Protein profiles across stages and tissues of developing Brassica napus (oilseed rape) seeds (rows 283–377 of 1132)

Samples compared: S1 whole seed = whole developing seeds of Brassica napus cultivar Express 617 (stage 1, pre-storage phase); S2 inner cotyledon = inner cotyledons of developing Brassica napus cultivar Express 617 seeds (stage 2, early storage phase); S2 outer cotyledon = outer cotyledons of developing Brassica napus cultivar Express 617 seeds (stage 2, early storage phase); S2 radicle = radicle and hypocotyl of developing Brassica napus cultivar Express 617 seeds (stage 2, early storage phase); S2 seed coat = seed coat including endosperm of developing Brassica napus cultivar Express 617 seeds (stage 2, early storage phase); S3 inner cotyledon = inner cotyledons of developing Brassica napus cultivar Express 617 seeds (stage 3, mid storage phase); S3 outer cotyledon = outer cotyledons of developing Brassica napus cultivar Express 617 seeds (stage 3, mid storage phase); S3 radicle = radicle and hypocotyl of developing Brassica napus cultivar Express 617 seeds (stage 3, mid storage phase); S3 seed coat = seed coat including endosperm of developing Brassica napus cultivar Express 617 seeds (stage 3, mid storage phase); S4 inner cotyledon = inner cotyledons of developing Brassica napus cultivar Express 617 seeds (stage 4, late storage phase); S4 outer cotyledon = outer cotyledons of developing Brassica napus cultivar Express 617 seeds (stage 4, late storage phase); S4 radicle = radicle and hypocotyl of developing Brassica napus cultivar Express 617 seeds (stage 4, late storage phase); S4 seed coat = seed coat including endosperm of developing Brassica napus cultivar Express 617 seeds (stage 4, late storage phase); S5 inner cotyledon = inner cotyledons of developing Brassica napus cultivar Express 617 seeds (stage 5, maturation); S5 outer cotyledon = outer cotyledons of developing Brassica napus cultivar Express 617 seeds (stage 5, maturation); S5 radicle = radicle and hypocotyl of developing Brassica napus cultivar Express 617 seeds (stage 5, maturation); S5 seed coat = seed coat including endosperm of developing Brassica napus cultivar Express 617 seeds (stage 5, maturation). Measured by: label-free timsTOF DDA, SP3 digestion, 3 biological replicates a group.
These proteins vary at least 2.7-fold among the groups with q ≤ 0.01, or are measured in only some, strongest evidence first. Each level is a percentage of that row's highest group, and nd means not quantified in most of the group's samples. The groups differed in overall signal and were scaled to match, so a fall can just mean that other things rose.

gene_or_accession	protein	S1 whole seed	S2 inner cotyledon	S2 outer cotyledon	S2 radicle	S2 seed coat	S3 inner cotyledon	S3 outer cotyledon	S3 radicle	S3 seed coat	S4 inner cotyledon	S4 outer cotyledon	S4 radicle	S4 seed coat	S5 inner cotyledon	S5 outer cotyledon	S5 radicle	S5 seed coat
A03p19130.1_BnaDAR		49	70	76	60	44	92	79	70	50	100	78	88	46	37	37	11	42
C03p91910.1_BnaDAR	XP_013670370.1 inactive GDSL esterase/lipase-like protein 23	7	45	45	65	nd	47	48	80	8	45	61	92	14	48	51	100	48
A03p38140.1_BnaDAR	XP_009135298.1 proteasome activator subunit 4	100	16	15	16	90	23	17	13	58	11	21	13	68	10	9	17	42
A08p33270.1_BnaDAR	XP_013657450.1 starch synthase 3, chloroplastic/amyloplastic-like	21	65	70	86	26	83	92	100	20	72	43	49	6	nd	nd	nd	nd
A04p12100.1_BnaDAR	XP_009139847.1 probable mitochondrial saccharopine dehydrogenase-like oxidoreductase At5g39410	32	nd	10	7	31	nd	nd	19	36	nd	nd	22	20	61	70	80	100
C01p20720.1_BnaDAR	XP_013617970.1 monocopper oxidase-like protein SKS1	65	21	21	19	73	21	22	18	71	15	17	10	71	21	nd	10	100
A03p49880.1_BnaDAR		81	100	81	86	87	76	79	89	78	64	65	81	76	26	12	47	66
C05p44140.1_BnaDAR	XP_013695204.1 pumilio homolog 5-like isoform X1	36	nd	nd	nd	28	nd	nd	6	24	16	8	36	27	100	94	60	61
A05p07400.1_BnaDAR	XP_009143362.1 RNA helicase aquarius	88	97	100	100	76	87	87	76	62	31	27	18	65	10	18	15	47
C07p10330.1_BnaDAR	NP_565310.1 calcium ion-binding protein	39	42	44	44	36	64	51	83	34	100	77	79	34	32	51	9	18
A02p20470.1_BnaDAR		25	9	8	13	24	11	nd	14	25	18	22	26	33	100	95	66	81
A06p30940.1_BnaDAR	XP_009150496.1 nitronate monooxygenase	5	nd	nd	nd	nd	nd	nd	nd	nd	nd	nd	nd	17	64	72	53	100
A02p37830.1_BnaDAR	XP_013710773.2 5'-nucleotidase domain-containing protein 4-like	31	91	100	70	43	75	86	67	44	61	56	59	26	27	10	nd	nd
A05p41630.1_BnaDAR	XP_009129666.2 ISWI chromatin-remodeling complex ATPase CHR11	87	100	81	76	54	90	58	53	37	18	18	nd	42	nd	nd	nd	12
C08p39280.1_BnaDAR	XP_013599669.1 apolipoprotein A-IV-like	44	23	12	29	36	18	24	27	45	33	45	71	51	86	100	78	68
A01p11850.1_BnaDAR	XP_013733766.1 polygalacturonase QRT3	41	12	8	4	41	8	12	nd	60	5	6	nd	45	15	nd	44	100
A05p08780.1_BnaDAR	XP_009143533.1 phenylalanine ammonia-lyase 1	54	28	24	49	82	43	49	63	78	51	60	70	100	8	29	nd	35
C03p40530.1_BnaDAR	XP_013630072.1 cytochrome P450 89A9	25	nd	nd	nd	6	nd	nd	6	10	77	65	53	52	71	100	50	59
A04p18570.1_BnaDAR	XP_009140531.2 lysosomal Pro-X carboxypeptidase	nd	6	nd	6	nd	6	10	32	nd	63	50	45	11	100	90	60	12
A03p24420.1_BnaDAR	NP_001302885.1 stearoyl-[acyl-carrier-protein] 9-desaturase, chloroplastic	23	60	44	52	36	88	73	69	38	100	88	57	38	25	42	6	27
C06p21750.1_BnaDAR	XP_013703139.1 probable proteasome inhibitor	30	33	28	27	25	47	41	44	16	39	42	44	10	100	74	72	50
A01p03980.1_BnaDAR	XP_013650806.1 glucan endo-1,3-beta-glucosidase 7	59	8	20	11	49	8	16	19	60	42	31	30	71	75	69	41	100
C01p53140.1_BnaDAR	XP_013712975.1 leucine-rich repeat protein FLOR 1	100	9	9	9	73	18	9	21	77	13	13	22	77	32	15	27	24
A03p03710.1_BnaDAR	XP_022566566.1 porphobilinogen deaminase, chloroplastic-like	12	65	100	54	9	77	67	49	9	51	35	43	9	17	22	13	nd
A03p06120.1_BnaDAR		6	85	100	30	nd	56	48	nd	nd	nd	nd	nd	nd	nd	nd	nd	nd
A10p19070.1_BnaDAR	XP_013717633.1 indole-3-acetaldehyde oxidase-like	100	nd	5	5	77	nd	nd	nd	61	nd	nd	nd	25	nd	nd	nd	nd
A10p28950.1_BnaDAR	XP_009122364.2 embryo-specific protein ATS3	12	22	22	27	nd	23	22	42	9	46	37	80	14	53	60	100	55
C05p38190.1_BnaDAR	XP_013586654.1 granule-bound starch synthase 1, chloroplastic/amyloplastic	64	85	80	73	69	100	91	75	75	94	86	59	14	nd	nd	nd	nd
A09p66230.1_BnaDAR	ALH47218.1 dsi-1VOC protein	nd	14	15	25	nd	35	38	38	10	69	65	66	37	87	100	90	67
A06p10160.1_BnaDAR		nd	7	nd	14	7	16	15	25	13	23	18	13	48	nd	nd	nd	100
C05p07040.1_BnaDAR	XP_013586060.1 mannosylglycoprotein endo-beta-mannosidase	nd	nd	nd	nd	6	nd	nd	13	10	21	22	48	12	53	58	78	100
C02p03560.1_BnaDAR	XP_013675749.1 alpha-galactosidase 2-like	nd	nd	nd	14	nd	14	8	23	nd	54	64	45	nd	75	100	54	15
C06p09820.1_BnaDAR	NP_001302986.1 epithiospecifier protein-like	100	nd	nd	16	93	nd	9	10	75	12	12	15	9	17	31	15	27
A09p02190.1_BnaDAR	XP_009111256.1 photosystem I reaction center subunit II-1, chloroplastic	40	75	100	76	51	82	76	70	55	90	85	71	62	11	15	nd	nd
C04p02990.1_BnaDAR	XP_013691973.1 insulin-degrading enzyme-like 1, peroxisomal	100	42	39	25	95	44	37	30	77	22	11	14	77	nd	7	6	29
A10p01090.1_BnaDAR	XP_013666368.1 protoporphyrinogen oxidase 1, chloroplastic	31	87	100	67	31	81	84	57	25	79	58	54	21	nd	nd	nd	8
A02p14380.1_BnaDAR		35	81	76	64	46	100	81	56	52	79	68	63	43	33	30	21	20
A06p31080.1_BnaDAR	XP_013643151.1 DNA polymerase V-like	64	85	100	67	10	49	38	32	9	nd	nd	nd	nd	nd	nd	63	13
C03p45740.1_BnaDAR	XP_013697158.1 uncharacterized protein LOC106401234	37	8	9	nd	41	34	25	9	47	35	52	30	62	91	68	75	100
A10p28100.1_BnaDAR	XP_013715671.1 flavonol synthase/flavanone 3-hydroxylase	6	27	21	20	13	56	66	79	nd	100	97	63	22	nd	nd	nd	nd
A03p26500.1_BnaDAR	XP_009133887.2 protein SUPPRESSOR OF K(+) TRANSPORT GROWTH DEFECT 1	59	71	100	66	72	68	82	59	77	37	46	44	80	22	11	20	18
C03p33460.1_BnaDAR	XP_013628350.1 KDEL-tailed cysteine endopeptidase CEP1	100	6	6	8	84	6	7	nd	95	nd	nd	nd	27	nd	nd	nd	9
C01p13370.1_BnaDAR	XP_013672695.1 pectin acetylesterase 7	38	7	7	24	26	21	14	14	34	75	41	32	50	58	100	97	85
A07p43280.1_BnaDAR	XP_009106452.1 2,3-bisphosphoglycerate-dependent phosphoglycerate mutase	nd	86	74	86	12	86	100	58	13	98	93	73	26	nd	nd	nd	nd
A07p22470.1_BnaDAR		100	36	26	17	80	19	12	7	84	nd	nd	nd	76	nd	nd	nd	nd
A06p26330.1_BnaDAR		26	5	nd	nd	78	nd	nd	nd	84	nd	nd	nd	100	nd	nd	nd	42
A02p11490.1_BnaDAR		35	88	85	79	41	99	93	91	42	100	94	81	37	30	28	28	29
A06p26630.1_BnaDAR	XP_009150289.1 brefeldin A-inhibited guanine nucleotide-exchange protein 5 isoform X1	97	68	70	86	100	74	58	80	100	67	57	71	96	15	23	23	48
A02p26550.1_BnaDAR		99	33	20	6	100	20	14	nd	96	9	9	nd	63	nd	nd	nd	nd
A06p05230.1_BnaDAR	XP_009148076.1 histone H2B.2	17	18	18	18	18	19	19	20	16	35	35	58	10	100	48	60	55
A03p42340.1_BnaDAR		56	83	100	78	54	95	90	78	77	98	92	84	67	68	52	12	47
A10p22820.1_BnaDAR	XP_013667597.1 stearoyl-[acyl-carrier-protein] 9-desaturase 5, chloroplastic-like	10	75	83	56	18	78	59	55	22	93	100	59	13	nd	nd	nd	nd
A03p31480.1_BnaDAR	XP_009134474.1 protein translocase subunit SECA1, chloroplastic	12	94	100	64	6	73	74	49	17	40	38	nd	12	nd	nd	nd	nd
C03p38910.1_BnaDAR	XP_013625884.1 GDSL esterase/lipase At4g01130	nd	nd	8	15	nd	32	31	27	nd	70	58	63	nd	100	93	72	16
A02p08900.1_BnaDAR	XP_009126921.1 beta-galactosidase 4	95	nd	nd	nd	100	nd	nd	nd	90	nd	nd	nd	60	nd	nd	nd	8
A01p01580.1_BnaDAR	XP_009136332.1 cytochrome P450 81F1	nd	9	nd	84	nd	9	10	100	nd	23	13	73	nd	nd	nd	nd	nd
A06p00640.1_BnaDAR	NP_001302819.1 GDSL esterase/lipase At1g54020-like precursor	100	nd	nd	7	89	nd	nd	nd	83	nd	nd	nd	57	nd	nd	15	22
A01p17500.1_BnaDAR		80	nd	nd	17	74	nd	nd	10	92	nd	nd	15	100	nd	nd	nd	nd
C07p07460.1_BnaDAR	XP_013598004.1 coatomer subunit gamma	99	94	95	78	100	84	86	73	100	55	59	86	68	14	33	13	23
C05p05740.1_BnaDAR	XP_013712299.1 glutelin type-B 5	94	32	17	16	95	25	34	28	100	25	42	34	96	21	14	nd	65
A01p16330.1_BnaDAR	XP_013739651.1 magnesium protoporphyrin IX methyltransferase, chloroplastic	15	86	88	65	16	68	100	52	7	41	50	11	17	nd	nd	nd	nd
A06p00970.1_BnaDAR	XP_013640617.1 fatty-acid-binding protein 3, chloroplastic	21	98	100	83	50	94	96	85	45	94	98	99	44	58	28	24	12
A03p28880.1_BnaDAR	XP_009134184.1 22.0 kDa heat shock protein	nd	nd	nd	nd	nd	nd	nd	nd	nd	10	22	27	nd	73	100	84	67
A01p32510.1_BnaDAR	XP_009108737.1 vicilin-like seed storage protein At3g22640	7	nd	nd	nd	nd	nd	nd	nd	nd	nd	nd	nd	nd	82	100	72	84
C08p10230.1_BnaDAR	XP_018449981.1 napin-B-like	nd	8	nd	23	nd	24	25	45	nd	33	40	100	30	57	42	88	56
A02p03890.1_BnaDAR		65	17	19	25	41	28	35	42	63	56	55	68	82	61	83	52	100
A09p55430.1_BnaDAR		8	6	11	nd	68	18	18	7	83	25	11	nd	100	nd	10	10	27
A01p35660.1_BnaDAR		90	100	88	84	94	67	85	71	91	91	86	69	96	26	36	12	31
A02p01630.1_BnaDAR	XP_022554490.1 callose synthase 3 isoform X1	36	100	80	93	39	90	67	68	35	nd	15	nd	8	nd	nd	nd	nd
C06p43050.1_BnaDAR	XP_013591508.1 protein CROWDED NUCLEI 1-like	15	100	91	37	19	70	68	38	23	41	36	nd	9	45	54	12	37
A05p31160.1_BnaDAR	XP_033147066.1 protein ASPARTIC PROTEASE IN GUARD CELL 1	50	12	23	29	41	18	25	13	37	36	36	24	28	63	98	70	100
C03p90530.1_BnaDAR	XP_013655523.1 protein disulfide isomerase-like 1-5	nd	nd	nd	nd	5	nd	nd	nd	10	nd	nd	nd	37	nd	nd	nd	100
A09p51900.1_BnaDAR		80	54	58	53	76	44	29	40	100	29	17	10	66	24	25	11	47
A04p03670.1_BnaDAR		16	nd	nd	nd	8	nd	nd	nd	8	11	nd	15	9	90	100	70	98
A02p22880.1_BnaDAR	XP_009128365.2 glyceraldehyde-3-phosphate dehydrogenase GAPCP1, chloroplastic	99	95	74	59	100	82	85	52	79	47	30	48	82	nd	11	28	30
A09p60090.1_BnaDAR	XP_013664598.2 protein MOTHER of FT and TFL1 isoform X1	nd	nd	8	32	32	43	34	72	41	100	71	87	92	85	41	79	85
A02p02510.1_BnaDAR		39	86	88	70	41	92	92	86	32	100	92	84	44	63	43	14	22
A01p22200.1_BnaDAR		42	nd	6	nd	40	7	nd	nd	36	nd	nd	nd	43	nd	nd	nd	100
C04p54190.1_BnaDAR	XP_013743889.2 probable sarcosine oxidase	78	38	32	38	100	49	41	52	88	68	91	74	51	28	54	23	12
C04p10140.1_BnaDAR		34	28	20	14	56	36	30	24	66	49	45	26	67	90	100	46	66
C08p43360.1_BnaDAR	XP_013733174.1 2-isopropylmalate synthase 1, chloroplastic-like	39	81	76	70	23	94	98	82	30	97	100	74	10	28	51	43	24
A10p25740.1_BnaDAR	XP_009121890.1 17.6 kDa class II heat shock protein	nd	nd	nd	nd	nd	nd	nd	nd	nd	nd	nd	15	8	100	82	80	76
C05p28660.1_BnaDAR	XP_013585371.1 carbamoyl-phosphate synthase large chain, chloroplastic	63	98	100	82	65	82	92	96	53	74	85	79	74	34	16	39	28
C03p38370.1_BnaDAR		nd	nd	nd	nd	nd	nd	nd	4	nd	nd	nd	nd	nd	21	51	33	100
A07p36990.1_BnaDAR		43	19	24	19	86	14	7	10	85	25	10	nd	100	nd	nd	nd	nd
A05p39910.1_BnaDAR	XP_009146970.1 chlorophyll a-b binding protein CP29.2, chloroplastic	40	88	85	64	52	92	95	78	45	90	100	78	58	11	nd	nd	13
A04p27990.1_BnaDAR		11	35	22	23	42	39	32	33	50	40	21	23	60	100	84	77	71
A07p26630.1_BnaDAR	XP_013652064.1 aromatic aminotransferase ISS1-like	54	21	27	24	89	22	11	17	85	7	13	nd	100	nd	nd	nd	40
A01p18750.1_BnaDAR	XP_009143549.2 early nodulin-like protein 2	nd	9	nd	nd	nd	13	10	10	16	26	14	31	60	100	76	28	93
A01p07940.1_BnaDAR		98	88	100	80	77	95	68	59	79	45	57	41	91	nd	11	9	26
A03p32950.1_BnaDAR		nd	nd	nd	8	nd	24	17	18	nd	70	49	50	15	100	78	65	72
C09p00670.1_BnaDAR	VDD27678.1 unnamed protein product	26	92	100	65	27	70	86	43	16	42	35	10	21	nd	nd	nd	nd
A09p13200.1_BnaDAR		nd	38	45	54	13	68	58	76	20	84	98	82	35	67	73	62	100
A05p02500.1_BnaDAR	XP_013636658.1 villin-2	88	39	30	36	92	50	42	52	84	9	16	10	100	nd	nd	nd	10
A06p11940.1_BnaDAR		47	100	83	95	43	75	83	70	42	12	15	10	29	nd	nd	nd	nd